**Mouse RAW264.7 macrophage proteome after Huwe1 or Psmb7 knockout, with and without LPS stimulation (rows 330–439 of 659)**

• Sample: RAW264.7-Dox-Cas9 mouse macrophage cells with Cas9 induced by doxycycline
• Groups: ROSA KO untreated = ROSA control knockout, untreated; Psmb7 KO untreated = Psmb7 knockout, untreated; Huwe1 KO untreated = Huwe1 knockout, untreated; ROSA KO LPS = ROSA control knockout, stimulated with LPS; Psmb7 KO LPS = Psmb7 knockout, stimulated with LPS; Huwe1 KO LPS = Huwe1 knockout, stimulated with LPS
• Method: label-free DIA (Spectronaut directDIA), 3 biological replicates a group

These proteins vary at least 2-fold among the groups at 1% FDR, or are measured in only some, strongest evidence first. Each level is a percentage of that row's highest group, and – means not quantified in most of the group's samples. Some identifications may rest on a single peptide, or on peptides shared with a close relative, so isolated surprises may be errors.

Trim26 (Tripartite motif-containing protein 26) [Q99PN3]: ROSA KO untreated = 59, Psmb7 KO untreated = 92, Huwe1 KO untreated = 40, ROSA KO LPS = 69, Psmb7 KO LPS = 100, Huwe1 KO LPS = 68; Pmf1 (Polyamine-modulated factor 1) [Q9CPV5]: ROSA KO untreated = 100, Psmb7 KO untreated = 77, Huwe1 KO untreated = 88, ROSA KO LPS = 42, Psmb7 KO LPS = 46, Huwe1 KO LPS = 41; Ogfr (Opioid growth factor receptor) [Q99PG2]: ROSA KO untreated = 52, Psmb7 KO untreated = 50, Huwe1 KO untreated = 50, ROSA KO LPS = 98, Psmb7 KO LPS = 82, Huwe1 KO LPS = 100; Sapcd2 (Suppressor APC domain-containing protein 2) [Q9D818]: ROSA KO untreated = 72, Psmb7 KO untreated = 67, Huwe1 KO untreated = 100, ROSA KO LPS = 17, Psmb7 KO LPS = 21, Huwe1 KO LPS = 19; Pip5k1c (Phosphatidylinositol 4-phosphate 5-kinase type-1 gamma) [O70161]: ROSA KO untreated = 100, Psmb7 KO untreated = 99, Huwe1 KO untreated = 92, ROSA KO LPS = 23, Psmb7 KO LPS = 57, Huwe1 KO LPS = 43; Atox1 (Copper transport protein ATOX1) [O08997]: ROSA KO untreated = 100, Psmb7 KO untreated = 46, Huwe1 KO untreated = 79, ROSA KO LPS = 69, Psmb7 KO LPS = 35, Huwe1 KO LPS = 62; Kpna2 (Importin subunit alpha-1) [P52293]: ROSA KO untreated = 82, Psmb7 KO untreated = 100, Huwe1 KO untreated = 94, ROSA KO LPS = 38, Psmb7 KO LPS = 72, Huwe1 KO LPS = 46; Tlr3 (Toll-like receptor 3) [Q99MB1]: ROSA KO untreated = 36, Psmb7 KO untreated = 49, Huwe1 KO untreated = 38, ROSA KO LPS = 100, Psmb7 KO LPS = 68, Huwe1 KO LPS = 78; Rrm2 (Ribonucleoside-diphosphate reductase subunit M2) [P11157]: ROSA KO untreated = 100, Psmb7 KO untreated = 72, Huwe1 KO untreated = 93, ROSA KO LPS = 70, Psmb7 KO LPS = 47, Huwe1 KO LPS = 74; Ptgs1 (Prostaglandin G/H synthase 1) [P22437]: ROSA KO untreated = 100, Psmb7 KO untreated = 85, Huwe1 KO untreated = 84, ROSA KO LPS = 64, Psmb7 KO LPS = 59, Huwe1 KO LPS = 43; Maz (Myc-associated zinc finger protein) [P56671]: ROSA KO untreated = 100, Psmb7 KO untreated = 84, Huwe1 KO untreated = 86, ROSA KO LPS = 38, Psmb7 KO LPS = 37, Huwe1 KO LPS = 39; Tmem59 (Transmembrane protein 59) [Q9QY73]: ROSA KO untreated = 53, Psmb7 KO untreated = 42, Huwe1 KO untreated = 57, ROSA KO LPS = 100, Psmb7 KO LPS = 58, Huwe1 KO LPS = 97; Znf655 (Zinc finger protein 655) [Q9CZP3]: ROSA KO untreated = 53, Psmb7 KO untreated = 100, Huwe1 KO untreated = 49, ROSA KO LPS = 26, Psmb7 KO LPS = 60, Huwe1 KO LPS = 32; Pcdh7 (Protocadherin 7) [A0A0A6YY83]: ROSA KO untreated = 61, Psmb7 KO untreated = 43, Huwe1 KO untreated = 57, ROSA KO LPS = 100, Psmb7 KO LPS = 64, Huwe1 KO LPS = 91; Cep41 (Centrosomal protein of 41 kDa) [Q99NF3]: ROSA KO untreated = 100, Psmb7 KO untreated = 74, Huwe1 KO untreated = 44, ROSA KO LPS = 41, Psmb7 KO LPS = 49, Huwe1 KO LPS = 23; Nek6 (Serine/threonine-protein kinase Nek6) [Q9ES70]: ROSA KO untreated = 90, Psmb7 KO untreated = 100, Huwe1 KO untreated = 80, ROSA KO LPS = 28, Psmb7 KO LPS = 53, Huwe1 KO LPS = 28; Sphk2 (Sphingosine kinase 2) [Q9JIA7]: ROSA KO untreated = 55, Psmb7 KO untreated = 79, Huwe1 KO untreated = 47, ROSA KO LPS = 76, Psmb7 KO LPS = 100, Huwe1 KO LPS = 80; Gch1 (GTP cyclohydrolase 1) [Q05915]: ROSA KO untreated = 42, Psmb7 KO untreated = 63, Huwe1 KO untreated = 32, ROSA KO LPS = 77, Psmb7 KO LPS = 100, Huwe1 KO LPS = 90; Irf9 (Interferon regulatory factor 9) [Q61179]: ROSA KO untreated = 52, Psmb7 KO untreated = 49, Huwe1 KO untreated = 45, ROSA KO LPS = 96, Psmb7 KO LPS = 100, Huwe1 KO LPS = 88; St14 (Suppressor of tumorigenicity 14 protein homolog) [P56677]: ROSA KO untreated = 100, Psmb7 KO untreated = 69, Huwe1 KO untreated = 91, ROSA KO LPS = 54, Psmb7 KO LPS = 37, Huwe1 KO LPS = 47; Rnf149 (E3 ubiquitin-protein ligase RNF149) [Q3U2C5]: ROSA KO untreated = 60, Psmb7 KO untreated = 53, Huwe1 KO untreated = 50, ROSA KO LPS = 100, Psmb7 KO LPS = 77, Huwe1 KO LPS = 66.
Srxn1 (Sulfiredoxin-1) [Q9D975]: ROSA KO untreated = 66, Psmb7 KO untreated = 95, Huwe1 KO untreated = 35, ROSA KO LPS = 58, Psmb7 KO LPS = 100, Huwe1 KO LPS = 37; Blvrb (Flavin reductase (NADPH)) [Q923D2]: ROSA KO untreated = 57, Psmb7 KO untreated = 81, Huwe1 KO untreated = 47, ROSA KO LPS = 64, Psmb7 KO LPS = 100, Huwe1 KO LPS = 55; Cenpf (Centromere protein F) [E9Q3P4]: ROSA KO untreated = 94, Psmb7 KO untreated = 98, Huwe1 KO untreated = 100, ROSA KO LPS = 51, Psmb7 KO LPS = 51, Huwe1 KO LPS = 41; Spc24 (Kinetochore protein Spc24) [Q9D083]: ROSA KO untreated = 85, Psmb7 KO untreated = 70, Huwe1 KO untreated = 100, ROSA KO LPS = 31, Psmb7 KO LPS = 58, Huwe1 KO LPS = 52; Ssna1 (Microtubule nucleation factor SSNA1) [Q9JJ94]: ROSA KO untreated = 100, Psmb7 KO untreated = 98, Huwe1 KO untreated = 76, ROSA KO LPS = 40, Psmb7 KO LPS = 72, Huwe1 KO LPS = 49; Ldlr (Low-density lipoprotein receptor) [P35951]: ROSA KO untreated = 66, Psmb7 KO untreated = 42, Huwe1 KO untreated = 53, ROSA KO LPS = 100, Psmb7 KO LPS = 57, Huwe1 KO LPS = 78; Dus1l (tRNA-dihydrouridine(16/17) synthase [NAD(P)(+)]-like) [Q8C2P3]: ROSA KO untreated = 90, Psmb7 KO untreated = 100, Huwe1 KO untreated = 83, ROSA KO LPS = 52, Psmb7 KO LPS = 63, Huwe1 KO LPS = 44; Skap2 (Src kinase-associated phosphoprotein 2) [Q3UND0]: ROSA KO untreated = 50, Psmb7 KO untreated = 73, Huwe1 KO untreated = 48, ROSA KO LPS = 83, Psmb7 KO LPS = 100, Huwe1 KO LPS = 80; Sash1 (SAM and SH3 domain-containing protein 1) [P59808]: ROSA KO untreated = 42, Psmb7 KO untreated = 64, Huwe1 KO untreated = 46, ROSA KO LPS = 73, Psmb7 KO LPS = 87, Huwe1 KO LPS = 100; Ggnbp2 (Gametogenetin-binding protein 2) [Q5SV77]: ROSA KO untreated = 46, Psmb7 KO untreated = 100, Huwe1 KO untreated = 32, ROSA KO LPS = 36, Psmb7 KO LPS = 92, Huwe1 KO LPS = 33; Tcp11l2 (T-complex protein 11-like protein 2) [Q8K1H7]: ROSA KO untreated = 22, Psmb7 KO untreated = 86, Huwe1 KO untreated = 18, ROSA KO LPS = 16, Psmb7 KO LPS = 100, Huwe1 KO LPS = 30; Card11 (Caspase recruitment domain-containing protein 11) [Q8CIS0]: ROSA KO untreated = 73, Psmb7 KO untreated = 100, Huwe1 KO untreated = 51, ROSA KO LPS = 29, Psmb7 KO LPS = 54, Huwe1 KO LPS = 47; H2-Q2 (Histocompatibility 2, Q region locus 2) [Q4KN81]: ROSA KO untreated = 52, Psmb7 KO untreated = 48, Huwe1 KO untreated = 47, ROSA KO LPS = 100, Psmb7 KO LPS = 70, Huwe1 KO LPS = 93; Mtnd1 (NADH-ubiquinone oxidoreductase chain 1) [P03888]: ROSA KO untreated = 100, Psmb7 KO untreated = 76, Huwe1 KO untreated = 71, ROSA KO LPS = 41, Psmb7 KO LPS = 41, Huwe1 KO LPS = 44; Hjurp (Holliday junction recognition protein) [Q6PG16]: ROSA KO untreated = 84, Psmb7 KO untreated = 78, Huwe1 KO untreated = 100, ROSA KO LPS = 22, Psmb7 KO LPS = 45, Huwe1 KO LPS = 33; Prepl (Prolyl endopeptidase-like) [Q8C167]: ROSA KO untreated = 49, Psmb7 KO untreated = 92, Huwe1 KO untreated = 44, ROSA KO LPS = 51, Psmb7 KO LPS = 100, Huwe1 KO LPS = 54; Bard1 (BRCA1-associated RING domain protein 1) [O70445]: ROSA KO untreated = 75, Psmb7 KO untreated = 67, Huwe1 KO untreated = 100, ROSA KO LPS = 31, Psmb7 KO LPS = 36, Huwe1 KO LPS = 41; Rilpl2 (RILP-like protein 2) [Q99LE1]: ROSA KO untreated = 32, Psmb7 KO untreated = 66, Huwe1 KO untreated = 40, ROSA KO LPS = 54, Psmb7 KO LPS = 100, Huwe1 KO LPS = 85; Ptprj (Receptor-type tyrosine-protein phosphatase eta) [Q64455]: ROSA KO untreated = 52, Psmb7 KO untreated = 49, Huwe1 KO untreated = 50, ROSA KO LPS = 100, Psmb7 KO LPS = 79, Huwe1 KO LPS = 97; Pclaf (PCNA-associated factor) [Q9CQX4]: ROSA KO untreated = 79, Psmb7 KO untreated = 90, Huwe1 KO untreated = 100, ROSA KO LPS = 45, Psmb7 KO LPS = 54, Huwe1 KO LPS = 29; Tmem237 (Transmembrane protein 237) [Q3V0J1]: ROSA KO untreated = 99, Psmb7 KO untreated = 100, Huwe1 KO untreated = 88, ROSA KO LPS = 82, Psmb7 KO LPS = 59, Huwe1 KO LPS = 13.
Slc2a3 (Solute carrier family 2, facilitated glucose transporter member 3) [P32037]: ROSA KO untreated = 100, Psmb7 KO untreated = 56, Huwe1 KO untreated = 88, ROSA KO LPS = 73, Psmb7 KO LPS = 44, Huwe1 KO LPS = 74; Cox17 (Cytochrome c oxidase copper chaperone) [P56394]: ROSA KO untreated = 50, Psmb7 KO untreated = 100, Huwe1 KO untreated = 36, ROSA KO LPS = 19, Psmb7 KO LPS = 19, Huwe1 KO LPS = 16; Pip5k1a (Phosphatidylinositol 4-phosphate 5-kinase type-1 alpha) [P70182]: ROSA KO untreated = 40, Psmb7 KO untreated = 69, Huwe1 KO untreated = 49, ROSA KO LPS = 69, Psmb7 KO LPS = 100, Huwe1 KO LPS = 94; Mdm2 (E3 ubiquitin-protein ligase Mdm2) [P23804]: ROSA KO untreated = 40, Psmb7 KO untreated = 60, Huwe1 KO untreated = 38, ROSA KO LPS = 29, Psmb7 KO LPS = 100, Huwe1 KO LPS = 32; Pole4 (DNA polymerase epsilon subunit 4) [Q9CQ36]: ROSA KO untreated = 83, Psmb7 KO untreated = 87, Huwe1 KO untreated = 100, ROSA KO LPS = 39, Psmb7 KO LPS = 52, Huwe1 KO LPS = 58; Dsn1 (Kinetochore-associated protein DSN1 homolog) [Q9CYC5]: ROSA KO untreated = 74, Psmb7 KO untreated = 97, Huwe1 KO untreated = 100, ROSA KO LPS = 37, Psmb7 KO LPS = 50, Huwe1 KO LPS = 34; Aagab (Alpha- and gamma-adaptin-binding protein p34) [Q8R2R3]: ROSA KO untreated = 66, Psmb7 KO untreated = 100, Huwe1 KO untreated = 60, ROSA KO LPS = 40, Psmb7 KO LPS = 54, Huwe1 KO LPS = 39; Cfp (Properdin) [P11680]: ROSA KO untreated = 57, Psmb7 KO untreated = 35, Huwe1 KO untreated = 64, ROSA KO LPS = 97, Psmb7 KO LPS = 61, Huwe1 KO LPS = 100; Gpnmb (Transmembrane glycoprotein NMB) [Q99P91]: ROSA KO untreated = 84, Psmb7 KO untreated = 100, Huwe1 KO untreated = 75, ROSA KO LPS = 52, Psmb7 KO LPS = 76, Huwe1 KO LPS = 50; Tmx4 (Thioredoxin-related transmembrane protein 4) [Q8C0L0]: ROSA KO untreated = 58, Psmb7 KO untreated = 53, Huwe1 KO untreated = 47, ROSA KO LPS = 100, Psmb7 KO LPS = 63, Huwe1 KO LPS = 69; Gm29554 (Predicted gene 29554) [A0A087WNW4]: ROSA KO untreated = 50, Psmb7 KO untreated = 100, Huwe1 KO untreated = 53, ROSA KO LPS = 26, Psmb7 KO LPS = 70, Huwe1 KO LPS = 20; Gbp5 (Guanylate-binding protein 5) [Q8CFB4]: ROSA KO untreated = 38, Psmb7 KO untreated = 73, Huwe1 KO untreated = 18, ROSA KO LPS = 100, Psmb7 KO LPS = 66, Huwe1 KO LPS = 40; Rassf8 (Ras association domain-containing protein 8) [Q8CJ96]: ROSA KO untreated = 27, Psmb7 KO untreated = 71, Huwe1 KO untreated = 54, ROSA KO LPS = 61, Psmb7 KO LPS = 100, Huwe1 KO LPS = 81; Cdk1 (Cyclin-dependent kinase 1) [P11440]: ROSA KO untreated = 90, Psmb7 KO untreated = 66, Huwe1 KO untreated = 100, ROSA KO LPS = 48, Psmb7 KO LPS = 49, Huwe1 KO LPS = 73; Rhox5 (Homeobox protein Rhox5) [P52651]: ROSA KO untreated = 88, Psmb7 KO untreated = 100, Huwe1 KO untreated = 81, ROSA KO LPS = 48, Psmb7 KO LPS = 72, Huwe1 KO LPS = 49; Cenpe (Centromere-associated protein E) [Q6RT24]: ROSA KO untreated = 84, Psmb7 KO untreated = 100, Huwe1 KO untreated = 64, ROSA KO LPS = 30, Psmb7 KO LPS = 50, Huwe1 KO LPS = 24; Rnf135 (E3 ubiquitin-protein ligase RNF135) [Q9CWS1]: ROSA KO untreated = 38, Psmb7 KO untreated = 80, Huwe1 KO untreated = 55, ROSA KO LPS = 72, Psmb7 KO LPS = 100, Huwe1 KO LPS = 72; Gm11214 (Predicted gene 11214) [V9GX06]: ROSA KO untreated = 100, Psmb7 KO untreated = 46, Huwe1 KO untreated = 36, ROSA KO LPS = 17, Psmb7 KO LPS = 27, Huwe1 KO LPS = 15; Micall1 (MICAL-like protein 1) [Q8BGT6]: ROSA KO untreated = 45, Psmb7 KO untreated = 65, Huwe1 KO untreated = 46, ROSA KO LPS = 78, Psmb7 KO LPS = 100, Huwe1 KO LPS = 86; Snx15 (Sorting nexin-15) [Q91WE1]: ROSA KO untreated = 48, Psmb7 KO untreated = 83, Huwe1 KO untreated = 47, ROSA KO LPS = 54, Psmb7 KO LPS = 100, Huwe1 KO LPS = 58; Dusp4 (Dual specificity protein phosphatase 4) [Q8BFV3]: ROSA KO untreated = 33, Psmb7 KO untreated = 63, Huwe1 KO untreated = 35, ROSA KO LPS = 61, Psmb7 KO LPS = 100, Huwe1 KO LPS = 66.
Icam1 (Intercellular adhesion molecule 1) [P13597]: ROSA KO untreated = 48, Psmb7 KO untreated = 51, Huwe1 KO untreated = 49, ROSA KO LPS = 84, Psmb7 KO LPS = 85, Huwe1 KO LPS = 100; Nudt16 (U8 snoRNA-decapping enzyme) [Q6P3D0]: ROSA KO untreated = 96, Psmb7 KO untreated = 85, Huwe1 KO untreated = 100, ROSA KO LPS = 41, Psmb7 KO LPS = 45, Huwe1 KO LPS = 17; Spag5 (Sperm-associated antigen 5) [Q7TME2]: ROSA KO untreated = 85, Psmb7 KO untreated = 100, Huwe1 KO untreated = 94, ROSA KO LPS = 47, Psmb7 KO LPS = 60, Huwe1 KO LPS = 49; Sipa1l3 (Signal-induced proliferation-associated 1-like protein 3) [G3X9J0]: ROSA KO untreated = 16, Psmb7 KO untreated = 26, Huwe1 KO untreated = 17, ROSA KO LPS = 100, Psmb7 KO LPS = 82, Huwe1 KO LPS = 61; Mrpl54 (Large ribosomal subunit protein mL54) [Q9CPW3]: ROSA KO untreated = 99, Psmb7 KO untreated = 80, Huwe1 KO untreated = 98, ROSA KO LPS = 100, Psmb7 KO LPS = 43, Huwe1 KO LPS = 76; Gpat3 (Glycerol-3-phosphate acyltransferase 3) [Q8C0N2]: ROSA KO untreated = 54, Psmb7 KO untreated = 66, Huwe1 KO untreated = 37, ROSA KO LPS = 79, Psmb7 KO LPS = 100, Huwe1 KO LPS = 66; Iqgap3 (IQ motif-containing GTPase-activating protein 3) [F8VQ29]: ROSA KO untreated = 74, Psmb7 KO untreated = 62, Huwe1 KO untreated = 100, ROSA KO LPS = 45, Psmb7 KO LPS = 46, Huwe1 KO LPS = 51; Fads2 (Acyl-CoA 6-desaturase) [Q9Z0R9]: ROSA KO untreated = 95, Psmb7 KO untreated = 70, Huwe1 KO untreated = 100, ROSA KO LPS = 61, Psmb7 KO LPS = 50, Huwe1 KO LPS = 64; Itm2c (Integral membrane protein 2C) [Q91VK4]: ROSA KO untreated = 53, Psmb7 KO untreated = 49, Huwe1 KO untreated = 49, ROSA KO LPS = 100, Psmb7 KO LPS = 79, Huwe1 KO LPS = 89; Kif14 (Kinesin-like protein KIF14) [L0N7N1]: ROSA KO untreated = 100, Psmb7 KO untreated = 84, Huwe1 KO untreated = 95, ROSA KO LPS = 45, Psmb7 KO LPS = 43, Huwe1 KO LPS = 45; Rnaseh2b (Ribonuclease H2 subunit B) [Q80ZV0]: ROSA KO untreated = 100, Psmb7 KO untreated = 73, Huwe1 KO untreated = 85, ROSA KO LPS = 42, Psmb7 KO LPS = 50, Huwe1 KO LPS = 56; Mtss1 (Protein MTSS 1) [Q8R1S4]: ROSA KO untreated = 92, Psmb7 KO untreated = 100, Huwe1 KO untreated = 80, ROSA KO LPS = 55, Psmb7 KO LPS = 71, Huwe1 KO LPS = 49; Nbr1 (Next to BRCA1 gene 1 protein) [P97432]: ROSA KO untreated = 46, Psmb7 KO untreated = 66, Huwe1 KO untreated = 35, ROSA KO LPS = 72, Psmb7 KO LPS = 100, Huwe1 KO LPS = 71; Sgsm3 (Small G protein signaling modulator 3) [Q8VCZ6]: ROSA KO untreated = 38, Psmb7 KO untreated = 100, Huwe1 KO untreated = 49, ROSA KO LPS = 52, Psmb7 KO LPS = 92, Huwe1 KO LPS = 53; Nudt16l1 (Tudor-interacting repair regulator protein) [Q8VHN8]: ROSA KO untreated = 71, Psmb7 KO untreated = 92, Huwe1 KO untreated = 100, ROSA KO LPS = 48, Psmb7 KO LPS = 78, Huwe1 KO LPS = 91; Bcl2l1 (Bcl-2-like protein 1) [Q64373]: ROSA KO untreated = 40, Psmb7 KO untreated = 39, Huwe1 KO untreated = 42, ROSA KO LPS = 87, Psmb7 KO LPS = 77, Huwe1 KO LPS = 100; Cip2a (Protein CIP2A) [Q8BWY9]: ROSA KO untreated = 91, Psmb7 KO untreated = 89, Huwe1 KO untreated = 100, ROSA KO LPS = 47, Psmb7 KO LPS = 62, Huwe1 KO LPS = 51; Ect2 (Protein ECT2) [Q07139]: ROSA KO untreated = 84, Psmb7 KO untreated = 83, Huwe1 KO untreated = 100, ROSA KO LPS = 22, Psmb7 KO LPS = 41, Huwe1 KO LPS = 28; Napsa (Napsin-A) [O09043]: ROSA KO untreated = 100, Psmb7 KO untreated = 75, Huwe1 KO untreated = 62, ROSA KO LPS = 33, Psmb7 KO LPS = 46, Huwe1 KO LPS = 27; Tceanc2 (Transcription elongation factor A N-terminal and central domain-containing protein 2) [Q8R2M0]: ROSA KO untreated = 61, Psmb7 KO untreated = 100, Huwe1 KO untreated = 100, ROSA KO LPS = 43, Psmb7 KO LPS = 86, Huwe1 KO LPS = 76; Mcm10 (Protein MCM10 homolog) [Q0VBD2]: ROSA KO untreated = 96, Psmb7 KO untreated = 99, Huwe1 KO untreated = 100, ROSA KO LPS = 28, Psmb7 KO LPS = 49, Huwe1 KO LPS = 61.
Tpp1 (Tripeptidyl-peptidase 1) [O89023]: ROSA KO untreated = 100, Psmb7 KO untreated = 81, Huwe1 KO untreated = 91, ROSA KO LPS = 59, Psmb7 KO LPS = 44, Huwe1 KO LPS = 51; Aurka (Aurora kinase A) [P97477]: ROSA KO untreated = 81, Psmb7 KO untreated = 100, Huwe1 KO untreated = 87, ROSA KO LPS = 46, Psmb7 KO LPS = 58, Huwe1 KO LPS = 45; Spryd7 (SPRY domain-containing protein 7) [Q3TFQ1]: ROSA KO untreated = 58, Psmb7 KO untreated = 62, Huwe1 KO untreated = 50, ROSA KO LPS = 100, Psmb7 KO LPS = 88, Huwe1 KO LPS = 94; Eola1 (Protein EOLA1) [Q9D1F3]: ROSA KO untreated = 45, Psmb7 KO untreated = 100, Huwe1 KO untreated = 50, ROSA KO LPS = 31, Psmb7 KO LPS = 91, Huwe1 KO LPS = 56; Samd1 (Sterile alpha motif domain-containing protein 1) [D3YXK1]: ROSA KO untreated = 100, Psmb7 KO untreated = 79, Huwe1 KO untreated = 89, ROSA KO LPS = 35, Psmb7 KO LPS = 46, Huwe1 KO LPS = 46; Usp18 (Ubl carboxyl-terminal hydrolase 18) [Q9WTV6]: ROSA KO untreated = 27, Psmb7 KO untreated = 29, Huwe1 KO untreated = 30, ROSA KO LPS = 100, Psmb7 KO LPS = 61, Huwe1 KO LPS = 88; Itm2b (Integral membrane protein 2B) [O89051]: ROSA KO untreated = 53, Psmb7 KO untreated = 41, Huwe1 KO untreated = 55, ROSA KO LPS = 100, Psmb7 KO LPS = 64, Huwe1 KO LPS = 89; Rab11fip5 (Rab11 family-interacting protein 5) [Q8R361]: ROSA KO untreated = 25, Psmb7 KO untreated = 100, Huwe1 KO untreated = 47, ROSA KO LPS = 41, Psmb7 KO LPS = 84, Huwe1 KO LPS = 38; Ca13 (Carbonic anhydrase 13) [Q9D6N1]: ROSA KO untreated = 49, Psmb7 KO untreated = 49, Huwe1 KO untreated = 61, ROSA KO LPS = 89, Psmb7 KO LPS = 82, Huwe1 KO LPS = 100; Tnks (Poly [ADP-ribose] polymerase tankyrase-1) [Q6PFX9]: ROSA KO untreated = 57, Psmb7 KO untreated = 100, Huwe1 KO untreated = 31, ROSA KO LPS = 54, Psmb7 KO LPS = 89, Huwe1 KO LPS = 42; Sin3b (Paired amphipathic helix protein Sin3b) [Q62141]: ROSA KO untreated = 39, Psmb7 KO untreated = 96, Huwe1 KO untreated = 33, ROSA KO LPS = 48, Psmb7 KO LPS = 100, Huwe1 KO LPS = 35; Hic2 (Hypermethylated in cancer 2 protein) [Q9JLZ6]: ROSA KO untreated = 100, Psmb7 KO untreated = 71, Huwe1 KO untreated = 47, ROSA KO LPS = 39, Psmb7 KO LPS = 31, Huwe1 KO LPS = 38; H2-T24 (Histocompatibility 2, T region locus 24) [F8VQG4]: ROSA KO untreated = 72, Psmb7 KO untreated = 40, Huwe1 KO untreated = 34, ROSA KO LPS = 100, Psmb7 KO LPS = 51, Huwe1 KO LPS = 88; Taf7 (Transcription initiation factor TFIID subunit 7) [Q9R1C0]: ROSA KO untreated = 59, Psmb7 KO untreated = 100, Huwe1 KO untreated = 42, ROSA KO LPS = 41, Psmb7 KO LPS = 73, Huwe1 KO LPS = 41; Plscr3 (Phospholipid scramblase 3) [Q9JIZ9]: ROSA KO untreated = 43, Psmb7 KO untreated = 51, Huwe1 KO untreated = 37, ROSA KO LPS = 100, Psmb7 KO LPS = 84, Huwe1 KO LPS = 64; Sdhc (Succinate dehydrogenase cytochrome b560 subunit, mitochondrial) [Q9CZB0]: ROSA KO untreated = 100, Psmb7 KO untreated = 97, Huwe1 KO untreated = 83, ROSA KO LPS = 39, Psmb7 KO LPS = 47, Huwe1 KO LPS = 54; Pkmyt1 (Membrane-associated tyrosine- and threonine-specific cdc2-inhibitory kinase) [Q9ESG9]: ROSA KO untreated = 72, Psmb7 KO untreated = 71, Huwe1 KO untreated = 100, ROSA KO LPS = 47, Psmb7 KO LPS = 37, Huwe1 KO LPS = 45; Selenos (Selenoprotein S) [Q9BCZ4]: ROSA KO untreated = 50, Psmb7 KO untreated = 74, Huwe1 KO untreated = 54, ROSA KO LPS = 100, Psmb7 KO LPS = 91, Huwe1 KO LPS = 33; Rubcn (Run domain Beclin-1-interacting and cysteine-rich domain-containing protein) [Q80U62]: ROSA KO untreated = 31, Psmb7 KO untreated = 78, Huwe1 KO untreated = 42, ROSA KO LPS = 54, Psmb7 KO LPS = 100, Huwe1 KO LPS = 32; Zyx (Zyxin) [Q62523]: ROSA KO untreated = 50, Psmb7 KO untreated = 61, Huwe1 KO untreated = 47, ROSA KO LPS = 84, Psmb7 KO LPS = 80, Huwe1 KO LPS = 100; Amd2/Amd1 (S-adenosylmethionine decarboxylase proenzyme 2) [D3Z6H8]: ROSA KO untreated = 46, Psmb7 KO untreated = 53, Huwe1 KO untreated = 72, ROSA KO LPS = 51, Psmb7 KO LPS = 64, Huwe1 KO LPS = 100.
Map3k5 (Mitogen-activated protein kinase kinase kinase 5) [O35099]: ROSA KO untreated = 100, Psmb7 KO untreated = 71, Huwe1 KO untreated = 65, ROSA KO LPS = 55, Psmb7 KO LPS = 53, Huwe1 KO LPS = 24; Ubr3 (E3 ubiquitin-protein ligase UBR3) [Q5U430]: ROSA KO untreated = 41, Psmb7 KO untreated = 100, Huwe1 KO untreated = 43, ROSA KO LPS = 52, Psmb7 KO LPS = 99, Huwe1 KO LPS = 45; Kif23 (Kinesin-like protein KIF23) [E9Q5G3]: ROSA KO untreated = 99, Psmb7 KO untreated = 92, Huwe1 KO untreated = 100, ROSA KO LPS = 48, Psmb7 KO LPS = 60, Huwe1 KO LPS = 47; Cks1b (Cyclin-dependent kinases regulatory subunit 1) [P61025]: ROSA KO untreated = 84, Psmb7 KO untreated = 100, Huwe1 KO untreated = 93, ROSA KO LPS = 31, Psmb7 KO LPS = 48, Huwe1 KO LPS = 46; Fbxo21 (F-box only protein 21) [Q8VDH1]: ROSA KO untreated = 100, Psmb7 KO untreated = 88, Huwe1 KO untreated = 74, ROSA KO LPS = 50, Psmb7 KO LPS = 48, Huwe1 KO LPS = 40.